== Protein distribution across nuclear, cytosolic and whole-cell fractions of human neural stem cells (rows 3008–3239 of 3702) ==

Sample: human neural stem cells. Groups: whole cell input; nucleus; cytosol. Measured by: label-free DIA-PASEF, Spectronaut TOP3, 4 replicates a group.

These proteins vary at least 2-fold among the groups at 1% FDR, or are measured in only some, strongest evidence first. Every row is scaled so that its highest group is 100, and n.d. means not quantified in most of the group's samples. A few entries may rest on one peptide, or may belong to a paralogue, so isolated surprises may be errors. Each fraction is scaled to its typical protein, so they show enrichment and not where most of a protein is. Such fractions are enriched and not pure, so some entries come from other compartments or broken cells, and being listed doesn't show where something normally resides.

  ZNF322 [Q6U7Q0] [whole cell input = 61, nucleus = 100, cytosol = 36]
  RTKN2 [Q8IZC4] [whole cell input = 48, nucleus = 100, cytosol = 46]
  TKT [P29401] [whole cell input = 92, nucleus = 39, cytosol = 100]
  UBXN2B [Q14CS0] [whole cell input = 94, nucleus = 41, cytosol = 100]
  MAGI3 [Q5TCQ9] [whole cell input = 44, nucleus = 100, cytosol = 40]
  ATF7IP [Q6VMQ6] [whole cell input = 83, nucleus = 38, cytosol = 100]
  HDHD3 [Q9BSH5] [whole cell input = 96, nucleus = 37, cytosol = 100]
  Q6ZSR9 – Uncharacterized protein FLJ45252 [whole cell input = 90, nucleus = 43, cytosol = 100]
  IQGAP3 [Q86VI3] [whole cell input = 76, nucleus = 40, cytosol = 100]
  COQ8B [Q96D53] [whole cell input = 98, nucleus = 45, cytosol = 100]
  NOCT [Q9UK39] [whole cell input = 100, nucleus = 40, cytosol = 92]
  URM1 [Q9BTM9] [whole cell input = 74, nucleus = 32, cytosol = 100]
  CORO1A [P31146] [whole cell input = 38, nucleus = 100, cytosol = 45]
  BRD7 [Q9NPI1] [whole cell input = 31, nucleus = 100, cytosol = 35]
  GOLGB1 [Q14789] [whole cell input = 87, nucleus = 48, cytosol = 100]
  FBXO11 [Q86XK2] [whole cell input = 42, nucleus = 100, cytosol = 43]
  ZNF385B [Q569K4] [whole cell input = n.d., nucleus = 100, cytosol = 41]
  RAD9A [Q99638] [whole cell input = 97, nucleus = 40, cytosol = 100]
  DPH7 [Q9BTV6] [whole cell input = 81, nucleus = 39, cytosol = 100]
  ADAM15 [Q13444] [whole cell input = 64, nucleus = 100, cytosol = 46]
  ETNK1 [Q9HBU6] [whole cell input = 71, nucleus = 43, cytosol = 100]
  PRKAA2 [P54646] [whole cell input = 84, nucleus = 43, cytosol = 100]
  PDE12 [Q6L8Q7] [whole cell input = 84, nucleus = 38, cytosol = 100]
  FUZ [Q9BT04] [whole cell input = 84, nucleus = 37, cytosol = 100]
  ADISSP [Q9GZN8] [whole cell input = 88, nucleus = 37, cytosol = 100]
  YWHAG [P61981] [whole cell input = 96, nucleus = 42, cytosol = 100]
  TRIO [O75962] [whole cell input = 75, nucleus = 39, cytosol = 100]
  STX1B [P61266] [whole cell input = 62, nucleus = 100, cytosol = 43]
  HSPD1 [P10809] [whole cell input = 97, nucleus = 31, cytosol = 100]
  SLK [Q9H2G2] [whole cell input = 91, nucleus = 44, cytosol = 100]
  CSNK1E [P49674] [whole cell input = 47, nucleus = 100, cytosol = 40]
  DUSP14 [O95147] [whole cell input = 40, nucleus = 100, cytosol = 39]
  CSNK1G1 [Q9HCP0] [whole cell input = 43, nucleus = 100, cytosol = 44]
  MYD88 [Q99836] [whole cell input = 92, nucleus = 38, cytosol = 100]
  HSPA4 [P34932] [whole cell input = 88, nucleus = 41, cytosol = 100]
  NOVA1 [P51513] [whole cell input = 53, nucleus = 100, cytosol = 48]
  CDC14A [Q9UNH5] [whole cell input = 41, nucleus = 100, cytosol = 48]
  CHPF [Q8IZ52] [whole cell input = 40, nucleus = 100, cytosol = 37]
  CHN1 [P15882] [whole cell input = 88, nucleus = 42, cytosol = 100]
  NUMA1 [Q14980] [whole cell input = 36, nucleus = 100, cytosol = 35]
  NCALD [P61601] [whole cell input = 86, nucleus = 41, cytosol = 100]
  NR6A1 [Q15406] [whole cell input = 54, nucleus = 100, cytosol = 43]
  RPS8 [P62241] [whole cell input = 92, nucleus = 48, cytosol = 100]
  SPG11 [Q96JI7] [whole cell input = 87, nucleus = 44, cytosol = 100]
  ILKAP [Q9H0C8] [whole cell input = 83, nucleus = 41, cytosol = 100]
  CCNA2 [P20248] [whole cell input = 57, nucleus = 100, cytosol = 47]
  HK2 [P52789] [whole cell input = 99, nucleus = 40, cytosol = 100]
  EWSR1 [Q01844] [whole cell input = 51, nucleus = 100, cytosol = 45]
  SHROOM3 [Q8TF72] [whole cell input = 59, nucleus = 100, cytosol = 37]
  IRS2 [Q9Y4H2] [whole cell input = 69, nucleus = 36, cytosol = 100]
  BACC1 [Q8IXM2] [whole cell input = 48, nucleus = 100, cytosol = 46]
  VPS26A [O75436] [whole cell input = 95, nucleus = 42, cytosol = 100]
  IPO5 [O00410] [whole cell input = 90, nucleus = 48, cytosol = 100]
  ITGB1 [P05556] [whole cell input = 60, nucleus = 100, cytosol = 46]
  DPM1 [O60762] [whole cell input = 65, nucleus = 100, cytosol = 42]
  GSTM2 [P28161] [whole cell input = 88, nucleus = 48, cytosol = 100]
  MAPK8IP3 [Q9UPT6] [whole cell input = 83, nucleus = 44, cytosol = 100]
  NELL2 [Q99435] [whole cell input = 90, nucleus = 34, cytosol = 100]
  TXNDC15 [Q96J42] [whole cell input = 55, nucleus = 100, cytosol = 41]
  CLK1 [P49759] [whole cell input = 47, nucleus = 100, cytosol = 40]
  CCT6A [P40227] [whole cell input = 100, nucleus = 47, cytosol = 94]
  EPOP [A6NHQ4] [whole cell input = 37, nucleus = 100, cytosol = n.d.]
  PRDX5 [P30044] [whole cell input = 100, nucleus = 37, cytosol = 99]
  LEMD2 [Q8NC56] [whole cell input = 73, nucleus = 100, cytosol = 46]
  GGCX [P38435] [whole cell input = 53, nucleus = 100, cytosol = 38]
  UBR2 [Q8IWV8] [whole cell input = 77, nucleus = 40, cytosol = 100]
  ZNF212 [Q9UDV6] [whole cell input = 41, nucleus = 100, cytosol = 38]
  PSMD4 [P55036] [whole cell input = 95, nucleus = 45, cytosol = 100]
  ESPL1 [Q14674] [whole cell input = 83, nucleus = 47, cytosol = 100]
  ACTR10 [Q9NZ32] [whole cell input = 95, nucleus = 46, cytosol = 100]
  RASSF2 [P50749] [whole cell input = 73, nucleus = 32, cytosol = 100]
  SMUG1 [Q53HV7] [whole cell input = 67, nucleus = 38, cytosol = 100]
  CNPY4 [Q8N129] [whole cell input = 100, nucleus = 38, cytosol = 99]
  SAAL1 [Q96ER3] [whole cell input = 91, nucleus = 44, cytosol = 100]
  ZNF385A [Q96PM9] [whole cell input = 45, nucleus = 100, cytosol = 57]
  ZDHHC18 [Q9NUE0] [whole cell input = 53, nucleus = 100, cytosol = 37]
  POLD2 [P49005] [whole cell input = 82, nucleus = 47, cytosol = 100]
  LTV1 [Q96GA3] [whole cell input = 89, nucleus = 42, cytosol = 100]
  UBLCP1 [Q8WVY7] [whole cell input = 80, nucleus = 41, cytosol = 100]
  CMTM3 [Q96MX0] [whole cell input = 51, nucleus = 100, cytosol = 43]
  EHD4 [Q9H223] [whole cell input = 84, nucleus = 45, cytosol = 100]
  YWHAE [P62258] [whole cell input = 91, nucleus = 42, cytosol = 100]
  FCF1 [Q9Y324] [whole cell input = 36, nucleus = 100, cytosol = 41]
  SALL2 [Q9Y467] [whole cell input = 43, nucleus = 100, cytosol = 33]
  CTTNBP2NL [Q9P2B4] [whole cell input = 92, nucleus = 49, cytosol = 100]
  SCAP [Q12770] [whole cell input = 60, nucleus = 100, cytosol = 42]
  IMPACT [Q9P2X3] [whole cell input = 100, nucleus = 43, cytosol = 98]
  SHMT1 [P34896] [whole cell input = 100, nucleus = 43, cytosol = 96]
  WDR25 [Q64LD2] [whole cell input = 58, nucleus = 100, cytosol = 43]
  MCM9 [Q9NXL9] [whole cell input = 56, nucleus = 100, cytosol = 43]
  DYNLL1 [P63167] [whole cell input = 45, nucleus = 100, cytosol = 46]
  CUL5 [Q93034] [whole cell input = 80, nucleus = 42, cytosol = 100]
  INTS11 [Q5TA45] [whole cell input = 53, nucleus = 100, cytosol = 42]
  ATG4A [Q8WYN0] [whole cell input = 89, nucleus = 35, cytosol = 100]
  ZFHX2 [Q9C0A1] [whole cell input = 37, nucleus = 100, cytosol = n.d.]
  TAGLN [Q01995] [whole cell input = 99, nucleus = 35, cytosol = 100]
  DDX39A [O00148] [whole cell input = 52, nucleus = 100, cytosol = 43]
  FBXL7 [Q9UJT9] [whole cell input = 100, nucleus = 38, cytosol = 95]
  DPYSL4 [O14531] [whole cell input = 95, nucleus = 44, cytosol = 100]
  CLINT1 [Q14677] [whole cell input = 88, nucleus = 49, cytosol = 100]
  ZDHHC20 [Q5W0Z9] [whole cell input = 55, nucleus = 100, cytosol = 44]
  PANX1 [Q96RD7] [whole cell input = 57, nucleus = 100, cytosol = 39]
  PHF13 [Q86YI8] [whole cell input = 34, nucleus = 76, cytosol = 100]
  DCTN4 [Q9UJW0] [whole cell input = 71, nucleus = 47, cytosol = 100]
  SHARPIN [Q9H0F6] [whole cell input = 88, nucleus = 45, cytosol = 100]
  IGFBP2 [P18065] [whole cell input = 94, nucleus = 44, cytosol = 100]
  FHIP1B [Q8N612] [whole cell input = 86, nucleus = 39, cytosol = 100]
  TRMT6 [Q9UJA5] [whole cell input = 88, nucleus = 44, cytosol = 100]
  URB1 [O60287] [whole cell input = 46, nucleus = 100, cytosol = 41]
  RTN1 [Q16799] [whole cell input = 84, nucleus = 44, cytosol = 100]
  GNG2 [P59768] [whole cell input = 63, nucleus = 100, cytosol = 42]
  ARRDC1 [Q8N5I2] [whole cell input = 58, nucleus = 100, cytosol = 45]
  TMEFF1 [Q8IYR6] [whole cell input = 55, nucleus = 100, cytosol = 40]
  CPNE8 [Q86YQ8] [whole cell input = 33, nucleus = 100, cytosol = 41]
  GMFB [P60983] [whole cell input = 83, nucleus = 38, cytosol = 100]
  FBXO30 [Q8TB52] [whole cell input = 93, nucleus = 40, cytosol = 100]
  TOR3A [Q9H497] [whole cell input = 83, nucleus = 45, cytosol = 100]
  ERCC6 [Q03468] [whole cell input = 55, nucleus = 41, cytosol = 100]
  ICE1 [Q9Y2F5] [whole cell input = 40, nucleus = 100, cytosol = 42]
  TSPAN18 [Q96SJ8] [whole cell input = 55, nucleus = 100, cytosol = 48]
  CUL9 [Q8IWT3] [whole cell input = 40, nucleus = 100, cytosol = 38]
  STRN3 [Q13033] [whole cell input = 86, nucleus = 48, cytosol = 100]
  RABGEF1 [Q9UJ41] [whole cell input = 96, nucleus = 46, cytosol = 100]
  VPS33A [Q96AX1] [whole cell input = 95, nucleus = 48, cytosol = 100]
  CHCHD1 [Q96BP2] [whole cell input = 65, nucleus = 100, cytosol = 47]
  SRSF4 [Q08170] [whole cell input = 41, nucleus = 100, cytosol = 45]
  B9D2 [Q9BPU9] [whole cell input = 61, nucleus = 100, cytosol = 43]
  TRAPPC12 [Q8WVT3] [whole cell input = 89, nucleus = 45, cytosol = 100]
  RFT1 [Q96AA3] [whole cell input = 78, nucleus = 100, cytosol = 46]
  HINFP [Q9BQA5] [whole cell input = 39, nucleus = 100, cytosol = 51]
  USP9Y [O00507] [whole cell input = 78, nucleus = 36, cytosol = 100]
  SH3KBP1 [Q96B97] [whole cell input = 72, nucleus = 40, cytosol = 100]
  RBKS [Q9H477] [whole cell input = 85, nucleus = 33, cytosol = 100]
  RAP2B [P61225] [whole cell input = 57, nucleus = 100, cytosol = 43]
  POU3F1 [Q03052] [whole cell input = 39, nucleus = 100, cytosol = n.d.]
  DCAF17 [Q5H9S7] [whole cell input = 52, nucleus = 100, cytosol = 41]
  RPL37A [P61513] [whole cell input = 87, nucleus = 49, cytosol = 100]
  FGF2 [P09038] [whole cell input = 51, nucleus = 100, cytosol = 48]
  RBM33 [Q96EV2] [whole cell input = 44, nucleus = 100, cytosol = 47]
  ATP1B1 [P05026] [whole cell input = 55, nucleus = 100, cytosol = 39]
  AP3S2 [P59780] [whole cell input = 100, nucleus = 44, cytosol = 96]
  ZWILCH [Q9H900] [whole cell input = 86, nucleus = 38, cytosol = 100]
  CHD9 [Q3L8U1] [whole cell input = 59, nucleus = 100, cytosol = 44]
  GYPC [P04921] [whole cell input = 59, nucleus = 100, cytosol = 39]
  ASAH1 [Q13510] [whole cell input = 96, nucleus = 37, cytosol = 100]
  PDLIM7 [Q9NR12] [whole cell input = 49, nucleus = 100, cytosol = 37]
  PMF1 [Q6P1K2] [whole cell input = 53, nucleus = 100, cytosol = 48]
  TNPO1 [Q92973] [whole cell input = 96, nucleus = 49, cytosol = 100]
  NFS1 [Q9Y697] [whole cell input = 94, nucleus = 47, cytosol = 100]
  DVL2 [O14641] [whole cell input = 80, nucleus = 48, cytosol = 100]
  TRIM26 [Q12899] [whole cell input = 54, nucleus = 100, cytosol = 36]
  FXN [Q16595] [whole cell input = 94, nucleus = 35, cytosol = 100]
  FNBP4 [Q8N3X1] [whole cell input = 46, nucleus = 100, cytosol = 44]
  CCDC117 [Q8IWD4] [whole cell input = 98, nucleus = 43, cytosol = 100]
  CDC37L1 [Q7L3B6] [whole cell input = 100, nucleus = 40, cytosol = 86]
  MMUT [P22033] [whole cell input = 92, nucleus = 37, cytosol = 100]
  TSSC4 [Q9Y5U2] [whole cell input = 91, nucleus = 47, cytosol = 100]
  PROM1 [O43490] [whole cell input = 52, nucleus = 100, cytosol = 42]
  INTS1 [Q8N201] [whole cell input = 49, nucleus = 100, cytosol = 40]
  TANGO6 [Q9C0B7] [whole cell input = 100, nucleus = 42, cytosol = 100]
  POTEE [Q6S8J3] [whole cell input = 53, nucleus = 100, cytosol = 40]
  CD276 [Q5ZPR3] [whole cell input = 51, nucleus = 100, cytosol = 42]
  CNST [Q6PJW8] [whole cell input = 100, nucleus = 49, cytosol = 100]
  ARG1 [P05089] [whole cell input = 45, nucleus = 100, cytosol = 35]
  GAK [O14976] [whole cell input = 80, nucleus = 50, cytosol = 100]
  SF3B6 [Q9Y3B4] [whole cell input = 52, nucleus = 100, cytosol = 49]
  SIK2 [Q9H0K1] [whole cell input = 89, nucleus = 49, cytosol = 100]
  RCN1 [Q15293] [whole cell input = 100, nucleus = 40, cytosol = 95]
  DPY30 [Q9C005] [whole cell input = 51, nucleus = 100, cytosol = 44]
  OPHN1 [O60890] [whole cell input = 45, nucleus = 100, cytosol = 36]
  N4BP3 [O15049] [whole cell input = 83, nucleus = 50, cytosol = 100]
  KIAA1586 [Q9HCI6] [whole cell input = 43, nucleus = 100, cytosol = 40]
  WRN [Q14191] [whole cell input = 39, nucleus = 100, cytosol = 56]
  CCP110 [O43303] [whole cell input = 68, nucleus = 44, cytosol = 100]
  MCPH1 [Q8NEM0] [whole cell input = 41, nucleus = 100, cytosol = 47]
  ARHGEF10L [Q9HCE6] [whole cell input = 85, nucleus = 47, cytosol = 100]
  PDCD7 [Q8N8D1] [whole cell input = 48, nucleus = 100, cytosol = 45]
  UTP20 [O75691] [whole cell input = 57, nucleus = 100, cytosol = 41]
  DPY19L4 [Q7Z388] [whole cell input = 52, nucleus = 100, cytosol = 43]
  DDT [P30046] [whole cell input = 95, nucleus = 37, cytosol = 100]
  FBN2 [P35556] [whole cell input = 38, nucleus = 100, cytosol = 42]
  TJP3 [O95049] [whole cell input = 49, nucleus = 100, cytosol = 38]
  ANKMY2 [Q8IV38] [whole cell input = 87, nucleus = 43, cytosol = 100]
  EIPR1 [Q53HC9] [whole cell input = 80, nucleus = 49, cytosol = 100]
  FOCAD [Q5VW36] [whole cell input = 98, nucleus = 45, cytosol = 100]
  PDZD11 [Q5EBL8] [whole cell input = 64, nucleus = 100, cytosol = 42]
  PALM2AKAP2 [Q9Y2D5] [whole cell input = 45, nucleus = 100, cytosol = 35]
  EPHX1 [P07099] [whole cell input = 100, nucleus = 45, cytosol = 96]
  PSME3IP1 [Q9GZU8] [whole cell input = 97, nucleus = 38, cytosol = 100]
  PRDM15 [P57071] [whole cell input = 48, nucleus = 100, cytosol = 40]
  ZNF445 [P59923] [whole cell input = 45, nucleus = 100, cytosol = 35]
  R3HCC1L [Q7Z5L2] [whole cell input = 84, nucleus = 43, cytosol = 100]
  CLK2 [P49760] [whole cell input = 73, nucleus = 100, cytosol = 45]
  CCNDBP1 [O95273] [whole cell input = 76, nucleus = 42, cytosol = 100]
  NRDE2 [Q9H7Z3] [whole cell input = 57, nucleus = 100, cytosol = 48]
  SDHAF2 [Q9NX18] [whole cell input = 86, nucleus = 43, cytosol = 100]
  FIGN [Q5HY92] [whole cell input = 78, nucleus = 40, cytosol = 100]
  NFKB1 [P19838] [whole cell input = 37, nucleus = 100, cytosol = 41]
  TBK1 [Q9UHD2] [whole cell input = 92, nucleus = 46, cytosol = 100]
  BMS1 [Q14692] [whole cell input = 41, nucleus = 100, cytosol = 46]
  STAM2 [O75886] [whole cell input = 88, nucleus = 46, cytosol = 100]
  ECH1 [Q13011] [whole cell input = 90, nucleus = 40, cytosol = 100]
  CBX4 [O00257] [whole cell input = 51, nucleus = 100, cytosol = 48]
  ARHGAP31 [Q2M1Z3] [whole cell input = 44, nucleus = 100, cytosol = n.d.]
  SH3BGRL [O75368] [whole cell input = 72, nucleus = 37, cytosol = 100]
  RAD23A [P54725] [whole cell input = 64, nucleus = 37, cytosol = 100]
  OTUD3 [Q5T2D3] [whole cell input = 35, nucleus = 100, cytosol = n.d.]
  CAND1 [Q86VP6] [whole cell input = 91, nucleus = 45, cytosol = 100]
  SLC9A1 [P19634] [whole cell input = 59, nucleus = 100, cytosol = 39]
  HOMER1 [Q86YM7] [whole cell input = 53, nucleus = 100, cytosol = 50]
  BUB1B [O60566] [whole cell input = 73, nucleus = 49, cytosol = 100]
  NCS1 [P62166] [whole cell input = 92, nucleus = 43, cytosol = 100]
  UFC1 [Q9Y3C8] [whole cell input = 90, nucleus = 49, cytosol = 100]
  ERCC4 [Q92889] [whole cell input = 56, nucleus = 100, cytosol = 45]
  MED12L [Q86YW9] [whole cell input = 46, nucleus = 100, cytosol = 49]
  DESI1 [Q6ICB0] [whole cell input = 80, nucleus = 37, cytosol = 100]
  HCCS [P53701] [whole cell input = 92, nucleus = 46, cytosol = 100]
  ZNF121 [P58317] [whole cell input = 63, nucleus = 100, cytosol = 45]
  PTEN [P60484] [whole cell input = 94, nucleus = 46, cytosol = 100]
  PEG10 [Q86TG7] [whole cell input = 82, nucleus = 46, cytosol = 100]
  CMTM7 [Q96FZ5] [whole cell input = 62, nucleus = 100, cytosol = 46]
  CD47 [Q08722] [whole cell input = 50, nucleus = 100, cytosol = 40]
  TJAP1 [Q5JTD0] [whole cell input = 96, nucleus = 43, cytosol = 100]
  NEU1 [Q99519] [whole cell input = 89, nucleus = 43, cytosol = 100]
  TXNL4A [P83876] [whole cell input = 54, nucleus = 100, cytosol = 38]
  TPM4 [P67936] [whole cell input = 100, nucleus = 49, cytosol = 86]
  P4HB [P07237] [whole cell input = 96, nucleus = 42, cytosol = 100]
  ZHX3 [Q9H4I2] [whole cell input = 52, nucleus = 100, cytosol = 44]
  NUP50 [Q9UKX7] [whole cell input = 50, nucleus = 100, cytosol = 36]
  GNB1L [Q9BYB4] [whole cell input = 86, nucleus = 43, cytosol = 100]
  ITFG2 [Q969R8] [whole cell input = 77, nucleus = 48, cytosol = 100]
  TP53 [P04637] [whole cell input = 38, nucleus = 100, cytosol = 40]